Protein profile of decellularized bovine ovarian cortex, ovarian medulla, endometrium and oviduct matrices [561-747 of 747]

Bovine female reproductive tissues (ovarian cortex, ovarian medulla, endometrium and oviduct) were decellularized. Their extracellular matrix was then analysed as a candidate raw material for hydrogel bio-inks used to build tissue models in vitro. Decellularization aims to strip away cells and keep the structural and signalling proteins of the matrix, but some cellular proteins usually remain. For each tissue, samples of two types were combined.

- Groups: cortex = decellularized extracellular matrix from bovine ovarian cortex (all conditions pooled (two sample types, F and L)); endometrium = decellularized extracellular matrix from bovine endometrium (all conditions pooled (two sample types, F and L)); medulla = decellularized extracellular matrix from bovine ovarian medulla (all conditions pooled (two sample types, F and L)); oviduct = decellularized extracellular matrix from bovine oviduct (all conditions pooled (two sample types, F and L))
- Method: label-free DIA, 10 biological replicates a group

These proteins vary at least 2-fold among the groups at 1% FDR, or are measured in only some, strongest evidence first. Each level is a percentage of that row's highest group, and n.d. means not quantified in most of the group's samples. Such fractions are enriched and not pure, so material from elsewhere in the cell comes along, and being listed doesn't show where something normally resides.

Secreted phosphoprotein 24 (SPP2): cortex = 58, endometrium = 31, medulla = 89, oviduct = 100; Protein disulfide-isomerase A4 (PDIA4): cortex = 37, endometrium = 37, medulla = 83, oviduct = 100; SFRS5 protein (SRSF5): cortex = n.d., endometrium = n.d., medulla = 100, oviduct = 41; Alpha-crystallin B chain (CRYAB): cortex = 61, endometrium = 42, medulla = 100, oviduct = 79; TRIO and F-actin binding protein (TRIOBP): cortex = 49, endometrium = 100, medulla = 51, oviduct = 85; Small nuclear ribonucleoprotein Sm D2 (SNRPD2): cortex = n.d., endometrium = 100, medulla = 34, oviduct = 30; Hemoglobin subunit beta (HBB): cortex = 60, endometrium = 41, medulla = 100, oviduct = 54; Thioredoxin reductase 1, cytoplasmic (TXNRD1): cortex = n.d., endometrium = 73, medulla = 41, oviduct = 100; RanBP-type and C3HC4-type zinc finger-containing protein 1 (RBCK1): cortex = 76, endometrium = 100, medulla = 44, oviduct = 67; CD2 associated protein (CD2AP): cortex = 56, endometrium = 81, medulla = 46, oviduct = 100; Nucleoporin 88 (NUP88): cortex = 66, endometrium = 100, medulla = 42, oviduct = 65; UDP-glucose 6-dehydrogenase (UGDH): cortex = 100, endometrium = 39, medulla = 97, oviduct = 79; DDB1 and CUL4 associated factor 7 (DCAF7): cortex = 64, endometrium = 100, medulla = 43, oviduct = 87; Keratin, type II cytoskeletal 7 (KRT7): cortex = n.d., endometrium = 45, medulla = n.d., oviduct = 100; ASH2 like, histone lysine methyltransferase complex subunit (ASH2L): cortex = 48, endometrium = 100, medulla = 55, oviduct = 53; Serotransferrin (TF): cortex = 100, endometrium = 51, medulla = 97, oviduct = 49; PDCD6 protein (PDCD6): cortex = 86, endometrium = 46, medulla = 100, oviduct = 50; Myosin heavy chain 14 (MYH14): cortex = n.d., endometrium = 38, medulla = n.d., oviduct = 100.
U6 snRNA-associated Sm-like protein LSm1 (LSM1): cortex = 44, endometrium = 100, medulla = 46, oviduct = 80; Myelin expression factor 2 (MYEF2): cortex = 49, endometrium = 100, medulla = 71, oviduct = 65; Scaffold protein ILK (ILK): cortex = 76, endometrium = 45, medulla = 100, oviduct = 89; Ig mu chain C region (G5E513): cortex = 76, endometrium = 38, medulla = 70, oviduct = 100; Carboxypeptidase B2 (CPB2): cortex = 39, endometrium = n.d., medulla = 100, oviduct = n.d.; High mobility group protein B2 (HMGB2): cortex = 81, endometrium = 59, medulla = 100, oviduct = 37; U5 small nuclear ribonucleoprotein 40 kDa protein (SNRNP40): cortex = n.d., endometrium = 100, medulla = 46, oviduct = 47; Collagen type VI alpha 3 chain (COL6A3): cortex = 100, endometrium = 37, medulla = 74, oviduct = 71; Alpha-2-antiplasmin (SERPINF2): cortex = 53, endometrium = 100, medulla = 69, oviduct = 39; Upstream transcription factor 2, c-fos interacting (USF2): cortex = 49, endometrium = 100, medulla = 40, oviduct = 37; Splicing factor U2AF subunit (U2AF2): cortex = 71, endometrium = 100, medulla = 66, oviduct = 46; Copper homeostasis protein cutC homolog (CUTC): cortex = 75, endometrium = 100, medulla = 53, oviduct = 45; CCHC-type zinc finger nucleic acid binding protein (CNBP): cortex = 100, endometrium = 40, medulla = 75, oviduct = 81; ATP binding cassette subfamily F member 1 (ABCF1): cortex = 48, endometrium = 100, medulla = 60, oviduct = 91; Small nuclear ribonucleoprotein F (SNRPF): cortex = 46, endometrium = 100, medulla = 41, oviduct = 71; Galectin (LGALS3): cortex = 54, endometrium = 44, medulla = 42, oviduct = 100; Heme-binding protein 1 (HEBP1): cortex = 100, endometrium = 47, medulla = 68, oviduct = 51; Coproporphyrinogen oxidase (CPOX): cortex = 44, endometrium = 64, medulla = 51, oviduct = 100.
WD repeat domain 83 (WDR83): cortex = n.d., endometrium = 100, medulla = n.d., oviduct = 39; Tubulin beta-3 chain (TUBB3): cortex = 46, endometrium = n.d., medulla = 100, oviduct = n.d.; Apolipoprotein A-IV (APOA4): cortex = 65, endometrium = 97, medulla = 100, oviduct = 48; 14-3-3 protein beta/alpha (YWHAB): cortex = 51, endometrium = 42, medulla = 100, oviduct = 53; Caprin-1 (CAPRIN1): cortex = 69, endometrium = 100, medulla = 47, oviduct = 67; DNA replication licensing factor MCM7 (MCM7): cortex = 100, endometrium = 90, medulla = 98, oviduct = 36; Intraflagellar transport protein 22 homolog (IFT22): cortex = 61, endometrium = 50, medulla = 37, oviduct = 100; RNA binding protein, mRNA processing factor (RBPMS): cortex = 41, endometrium = 100, medulla = 46, oviduct = 92; Tubulin alpha chain (LOC100141266): cortex = 44, endometrium = 100, medulla = 46, oviduct = 51; NTN4 protein (NTN4): cortex = n.d., endometrium = n.d., medulla = 100, oviduct = 47; Calcineurin B homologous protein 1 (CHP1): cortex = 100, endometrium = 100, medulla = 46, oviduct = 97; Catenin alpha-1 (CTNNA1): cortex = 57, endometrium = 100, medulla = 48, oviduct = 68; Thioredoxin (TXN): cortex = 100, endometrium = 35, medulla = 83, oviduct = 69; Isochorismatase domain-containing protein 1 (ISOC1): cortex = 73, endometrium = 100, medulla = 80, oviduct = 44; Clathrin heavy chain 1 (CLTC): cortex = 56, endometrium = 46, medulla = 59, oviduct = 100; Small nuclear ribonucleoprotein Sm D1 (SNRPD1): cortex = 43, endometrium = 100, medulla = 41, oviduct = 37; Neurofilament light polypeptide (NEFL): cortex = 43, endometrium = n.d., medulla = 100, oviduct = n.d.; Uncharacterized protein (IFI16): cortex = 71, endometrium = 100, medulla = 44, oviduct = 51.
Procollagen-lysine 5-dioxygenase (PLOD3): cortex = 55, endometrium = 100, medulla = 68, oviduct = 37; Fibulin 2 (FBLN2): cortex = 40, endometrium = 100, medulla = 68, oviduct = 64; Alanine--tRNA ligase (AARS2): cortex = n.d., endometrium = 100, medulla = n.d., oviduct = 48; U6 snRNA-associated Sm-like protein LSm5 (LSM5): cortex = 58, endometrium = 100, medulla = 39, oviduct = 66; EPM2A interacting protein 1 (EPM2AIP1): cortex = 100, endometrium = 43, medulla = 65, oviduct = 68; ATP synthase F(0) complex subunit f, mitochondrial (ATP5MF): cortex = 57, endometrium = 38, medulla = 40, oviduct = 100; Tropomodulin 3 (TMOD3): cortex = 100, endometrium = 50, medulla = 43, oviduct = 53; Ig lamda chain variable region (A0A6B9SEE4): cortex = 53, endometrium = 72, medulla = 100, oviduct = 38; Integrin-linked kinase-associated serine/threonine phosphatase 2C (ILKAP): cortex = 100, endometrium = 62, medulla = 69, oviduct = 44; Peptidase S1 domain-containing protein (LOC786948): cortex = 44, endometrium = n.d., medulla = 100, oviduct = 42; Sorting nexin (SNX33): cortex = n.d., endometrium = 100, medulla = 40, oviduct = 56; cAMP-dependent protein kinase type I-alpha regulatory subunit (PRKAR1A): cortex = 54, endometrium = 46, medulla = 100, oviduct = 86; Exosome complex component RRP4 (EXOSC2): cortex = 58, endometrium = 100, medulla = 53, oviduct = 40; Potassium channel tetramerization domain containing 14 (KCTD14): cortex = n.d., endometrium = 38, medulla = n.d., oviduct = 100; Hemoglobin subunit alpha (HBA): cortex = 57, endometrium = 43, medulla = 100, oviduct = 59; SFRS4 protein (SRSF4): cortex = 42, endometrium = 100, medulla = 67, oviduct = 47; Cingulin like 1 (CGNL1): cortex = n.d., endometrium = 100, medulla = 49, oviduct = 52; ELKS/RAB6-interacting/CAST family member 1 (ERC1): cortex = 54, endometrium = 100, medulla = 60, oviduct = 46.
Dihydrofolate reductase (DHFR): cortex = 100, endometrium = 48, medulla = 53, oviduct = 41; Peroxiredoxin-5, mitochondrial (PRDX5): cortex = 64, endometrium = 71, medulla = 40, oviduct = 100; Dynactin subunit 4 (DCTN4): cortex = n.d., endometrium = n.d., medulla = 100, oviduct = 38; Plasma membrane calcium-transporting ATPase 4 (ATP2B4): cortex = 47, endometrium = 39, medulla = 54, oviduct = 100; Cytochrome c oxidase subunit 4 isoform 1, mitochondrial (COX4I1): cortex = 56, endometrium = 49, medulla = 56, oviduct = 100; Stathmin (STMN1): cortex = 100, endometrium = 40, medulla = 94, oviduct = 47; Aspartyl/asparaginyl beta-hydroxylase (ASPH): cortex = 100, endometrium = 63, medulla = 79, oviduct = 41; Immunoglobulin J chain (JCHAIN): cortex = 68, endometrium = 43, medulla = 40, oviduct = 100; DNA replication licensing factor MCM4 (MCM4): cortex = 100, endometrium = n.d., medulla = 89, oviduct = 44; Dynein axonemal assembly factor 10 (DNAAF10): cortex = 39, endometrium = 100, medulla = 44, oviduct = 56; Superoxide dismutase copper chaperone (CCS): cortex = 100, endometrium = 48, medulla = 87, oviduct = 92; Sorting nexin (SNX18): cortex = 44, endometrium = 69, medulla = 49, oviduct = 100; Selenoprotein O (SELENOO): cortex = 75, endometrium = 100, medulla = 64, oviduct = 44; Calponin-2 (CNN2): cortex = 97, endometrium = 45, medulla = 86, oviduct = 100; Alpha-1-antiproteinase (SERPINA1): cortex = 61, endometrium = 44, medulla = 100, oviduct = 59; Retinoic acid induced 14 (RAI14): cortex = n.d., endometrium = 100, medulla = n.d., oviduct = 49; Serine and arginine rich splicing factor 11 (SRSF11): cortex = n.d., endometrium = 100, medulla = 38, oviduct = 62; ABCE1 protein (ABCE1): cortex = 100, endometrium = n.d., medulla = 46, oviduct = 91.
Spermatosis associated 5 (SPATA5): cortex = 100, endometrium = 51, medulla = 47, oviduct = 65; Transitional endoplasmic reticulum ATPase (VCP): cortex = 48, endometrium = 60, medulla = 100, oviduct = 79; DNA damage inducible 1 homolog 2 (LOC515551): cortex = n.d., endometrium = 100, medulla = 40, oviduct = 76; Golgin A3 (GOLGA3): cortex = n.d., endometrium = 100, medulla = 45, oviduct = 54; Ig lamda chain variable region (A0A6B9SBS4): cortex = 45, endometrium = 94, medulla = 100, oviduct = 48; A-kinase anchoring protein 8 like (AKAP8L): cortex = n.d., endometrium = 100, medulla = 47, oviduct = 54; Caspase 7 (CASP7): cortex = n.d., endometrium = 100, medulla = 44, oviduct = 57; Kinesin light chain 4 (KLC4): cortex = 68, endometrium = 79, medulla = 46, oviduct = 100; EMD protein (EMD): cortex = 56, endometrium = 100, medulla = 56, oviduct = 50; N-acetyl-D-glucosamine kinase (NAGK): cortex = n.d., endometrium = 63, medulla = 100, oviduct = 41; Aspartate--tRNA ligase, cytoplasmic (DARS1): cortex = 54, endometrium = 46, medulla = 71, oviduct = 100; Eukaryotic initiation factor 4A-II (EIF4A2): cortex = 100, endometrium = 42, medulla = 99, oviduct = 98; Protein disulfide-isomerase A6 (PDIA6): cortex = 62, endometrium = 46, medulla = 100, oviduct = 81; Lactoylglutathione lyase (GLO1): cortex = 100, endometrium = n.d., medulla = 53, oviduct = 46; Immunoglobulin superfamily member 10 (IGSF10): cortex = 66, endometrium = n.d., medulla = 100, oviduct = 43; Coronin-1A (CORO1A): cortex = 46, endometrium = n.d., medulla = 100, oviduct = 71; RNA-binding protein 8A (RBM8A): cortex = 100, endometrium = n.d., medulla = 100, oviduct = 46; Inter-alpha-trypsin inhibitor heavy chain H5 (ITIH5): cortex = 100, endometrium = 98, medulla = 49, oviduct = 58.
Ro60, Y RNA binding protein (RO60): cortex = 94, endometrium = 47, medulla = 100, oviduct = 54; Apolipoprotein A-II (APOA2): cortex = 51, endometrium = 79, medulla = 100, oviduct = 49; Coagulation factor XIII B chain (F13B): cortex = 100, endometrium = 83, medulla = 100, oviduct = 47; Epiplakin 1 (EPPK1): cortex = n.d., endometrium = 49, medulla = n.d., oviduct = 100; Guanine nucleotide-binding protein G(s) subunit alpha isoforms short (GNAS): cortex = 100, endometrium = 45, medulla = 63, oviduct = 60; Glutamyl-prolyl-tRNA synthetase 1 (EPRS1): cortex = 73, endometrium = 48, medulla = 100, oviduct = 79; Pyridoxal kinase (PDXK): cortex = 97, endometrium = 44, medulla = 54, oviduct = 100; Small nuclear ribonucleoprotein-associated protein B' (SNRPB): cortex = 53, endometrium = 100, medulla = 48, oviduct = 50; Survival motor neuron protein (SMN1): cortex = 52, endometrium = 100, medulla = 47, oviduct = 69; Protein dpy-30 homolog (DPY30): cortex = 73, endometrium = 100, medulla = 49, oviduct = 87; U4/U6 small nuclear ribonucleoprotein Prp4 (PRPF4): cortex = 58, endometrium = 100, medulla = 52, oviduct = 49; Serine/threonine-protein phosphatase PP1-alpha catalytic subunit (PPP1CA): cortex = 49, endometrium = 100, medulla = 52, oviduct = 64; Fibulin-1 (FBLN1): cortex = 100, endometrium = 43, medulla = 51, oviduct = 69; Glutathione S-transferase P (GSTP1): cortex = 100, endometrium = 43, medulla = 88, oviduct = 70; DNA-directed RNA polymerases I and III subunit RPAC2 (POLR1D): cortex = 64, endometrium = 100, medulla = 47, oviduct = 64; Zinc finger and BTB domain containing 20 (ZBTB20): cortex = 90, endometrium = 100, medulla = 43, oviduct = 47; Potassium channel tetramerization domain containing 12 (KCTD12): cortex = 63, endometrium = 47, medulla = 81, oviduct = 100; Centrin 3 (CETN3): cortex = n.d., endometrium = n.d., medulla = 45, oviduct = 100.
Aminoacyl tRNA synthase complex-interacting multifunctional protein 2 (AIMP2): cortex = 43, endometrium = 69, medulla = 100, oviduct = 69; DNA helicase (CHD4): cortex = 67, endometrium = 100, medulla = 49, oviduct = 59; Serine--tRNA ligase, cytoplasmic (SARS1): cortex = 44, endometrium = 61, medulla = 82, oviduct = 100; Laminin, beta 2 (laminin S) (LAMB2): cortex = 72, endometrium = 48, medulla = 84, oviduct = 100; Amine oxidase (SAO): cortex = 70, endometrium = 80, medulla = 100, oviduct = 45; Glutaryl-CoA dehydrogenase, mitochondrial (GCDH): cortex = 100, endometrium = 46, medulla = 52, oviduct = 73; IGL@ protein (IGL@): cortex = 52, endometrium = 68, medulla = 100, oviduct = 48; U6 snRNA-associated Sm-like protein LSm2 (LSM2): cortex = 49, endometrium = 100, medulla = 49, oviduct = 57; FACT complex subunit SSRP1 (SSRP1): cortex = 100, endometrium = 62, medulla = 85, oviduct = 45; ATPase GET3 (GET3): cortex = 75, endometrium = 49, medulla = 100, oviduct = 55; Ig lamda chain variable region (A0A6B9SF49): cortex = 52, endometrium = 79, medulla = 100, oviduct = 47; Mediator of RNA polymerase II transcription subunit 22 (MED22): cortex = 53, endometrium = 100, medulla = 48, oviduct = 53; Signal transducer and activator of transcription (STAT1): cortex = 100, endometrium = 50, medulla = 74, oviduct = 78; Mitogen-activated protein kinase 1 (MAPK1): cortex = 76, endometrium = 47, medulla = 100, oviduct = 86; Tumor protein p53 binding protein 1 (TP53BP1): cortex = 100, endometrium = 69, medulla = 47, oviduct = 51; Integrin beta-1 (ITGB1): cortex = 52, endometrium = 45, medulla = 67, oviduct = 100; CCR4-NOT transcription complex subunit 2 (CNOT2): cortex = 100, endometrium = n.d., medulla = 48, oviduct = 88; Protein-tyrosine-phosphatase (PTPRU): cortex = n.d., endometrium = 100, medulla = 46, oviduct = 91.
Serpin H1 (SERPINH1): cortex = 100, endometrium = 90, medulla = 73, oviduct = 46; 5'-(N(7)-methylguanosine 5'-triphospho)-[mRNA] hydrolase (DCP1A): cortex = 80, endometrium = 100, medulla = 47, oviduct = 52; Microtubule associated protein RP/EB family member 3 (MAPRE3): cortex = 76, endometrium = 64, medulla = 50, oviduct = 100; AHNAK nucleoprotein 2 (AHNAK2): cortex = 50, endometrium = 85, medulla = 63, oviduct = 100; RAB2A, member RAS onco family (RAB2A): cortex = 100, endometrium = 49, medulla = 61, oviduct = 72; T-complex protein 1 subunit delta (CCT4): cortex = 98, endometrium = 49, medulla = 100, oviduct = 67; Tyrosine-protein kinase (SRC): cortex = 100, endometrium = 74, medulla = 49, oviduct = 89; Prostamide/prostaglandin F synthase (PRXL2B): cortex = 100, endometrium = 47, medulla = 78, oviduct = 71; Carbonyl reductase [NADPH] 1 (CBR1): cortex = 100, endometrium = 50, medulla = 53, oviduct = 53; Large ribosomal subunit protein eL14 (RPL14): cortex = 81, endometrium = 100, medulla = 50, oviduct = 59; Calmodulin (CALM): cortex = 48, endometrium = 47, medulla = 100, oviduct = 93; Annexin A2 (ANXA2): cortex = 70, endometrium = 100, medulla = 99, oviduct = 50; Sorting nexin 12 (SNX12): cortex = 90, endometrium = 49, medulla = 100, oviduct = 58; DNA-directed RNA polymerase II subunit RPB3 (POLR2C): cortex = 96, endometrium = 100, medulla = 49, oviduct = 57; NAD(P)H quinone dehydrogenase 1 (NQO1): cortex = 67, endometrium = 49, medulla = 68, oviduct = 100; RNA binding motif protein 39 (RBM39): cortex = 100, endometrium = 82, medulla = 55, oviduct = 50; Transforming growth factor beta (TGFB3): cortex = 100, endometrium = n.d., medulla = 37, oviduct = n.d.; Periplakin (PPL): cortex = n.d., endometrium = 57, medulla = n.d., oviduct = 100.
R-spondin-3 (RSPO3): cortex = 74, endometrium = n.d., medulla = 100, oviduct = n.d.; Alkaline phosphatase, tissue-nonspecific isozyme (ALPL): cortex = n.d., endometrium = 100, medulla = n.d., oviduct = 77; Collagen alpha-1(XXI) chain (E1BHG5): cortex = 100, endometrium = n.d., medulla = 91, oviduct = 72; COL8A1 protein (COL8A1): cortex = 100, endometrium = n.d., medulla = 76, oviduct = n.d.; Tektin-3 (TEKT3): cortex = n.d., endometrium = n.d., medulla = n.d., oviduct = 100; Syncoilin, intermediate filament protein (SYNC): cortex = n.d., endometrium = n.d., medulla = n.d., oviduct = 100; Ketimine reductase mu-crystallin (CRYM): cortex = n.d., endometrium = n.d., medulla = 100, oviduct = n.d.; Coiled-coil domain containing 13 (CCDC13): cortex = n.d., endometrium = n.d., medulla = n.d., oviduct = 100; Outer dynein arm-docking complex subunit 1 (ODAD1): cortex = n.d., endometrium = n.d., medulla = n.d., oviduct = 100; Testis specific 10 (TSGA10): cortex = n.d., endometrium = n.d., medulla = n.d., oviduct = 100; Zona pellucida sperm-binding protein 4 (ZP4): cortex = 100, endometrium = n.d., medulla = n.d., oviduct = n.d.; Tektin-2 (TEKT2): cortex = n.d., endometrium = n.d., medulla = n.d., oviduct = 100; Tektin-1 (TEKT1): cortex = n.d., endometrium = n.d., medulla = n.d., oviduct = 100; Meiosis-specific nuclear structural protein 1 (MNS1): cortex = n.d., endometrium = n.d., medulla = n.d., oviduct = 100; Desmoglein 2 (DSG2): cortex = n.d., endometrium = n.d., medulla = n.d., oviduct = 100; Tektin-4 (TEKT4): cortex = n.d., endometrium = n.d., medulla = n.d., oviduct = 100; Serum amyloid A-3 protein (SAA3): cortex = n.d., endometrium = n.d., medulla = n.d., oviduct = 100; Retinoic acid receptor responder 1 (RARRES1): cortex = n.d., endometrium = n.d., medulla = n.d., oviduct = 100.
Ciliary rootlet coiled-coil, rootletin family member 2 (CROCC2): cortex = n.d., endometrium = n.d., medulla = n.d., oviduct = 100; NME/NM23 family member 9 (NME9): cortex = n.d., endometrium = n.d., medulla = n.d., oviduct = 100; Myodulin (TNMD): cortex = n.d., endometrium = 100, medulla = n.d., oviduct = n.d.; Potassium channel regulatory protein (KCNRG): cortex = n.d., endometrium = n.d., medulla = n.d., oviduct = 100; Plakophilin 2 (PKP2): cortex = n.d., endometrium = n.d., medulla = n.d., oviduct = 100; Zona pellucida sperm-binding protein 3 (ZP3): cortex = 100, endometrium = n.d., medulla = n.d., oviduct = n.d.; Pleiotrophin (PTN): cortex = n.d., endometrium = n.d., medulla = 100, oviduct = n.d..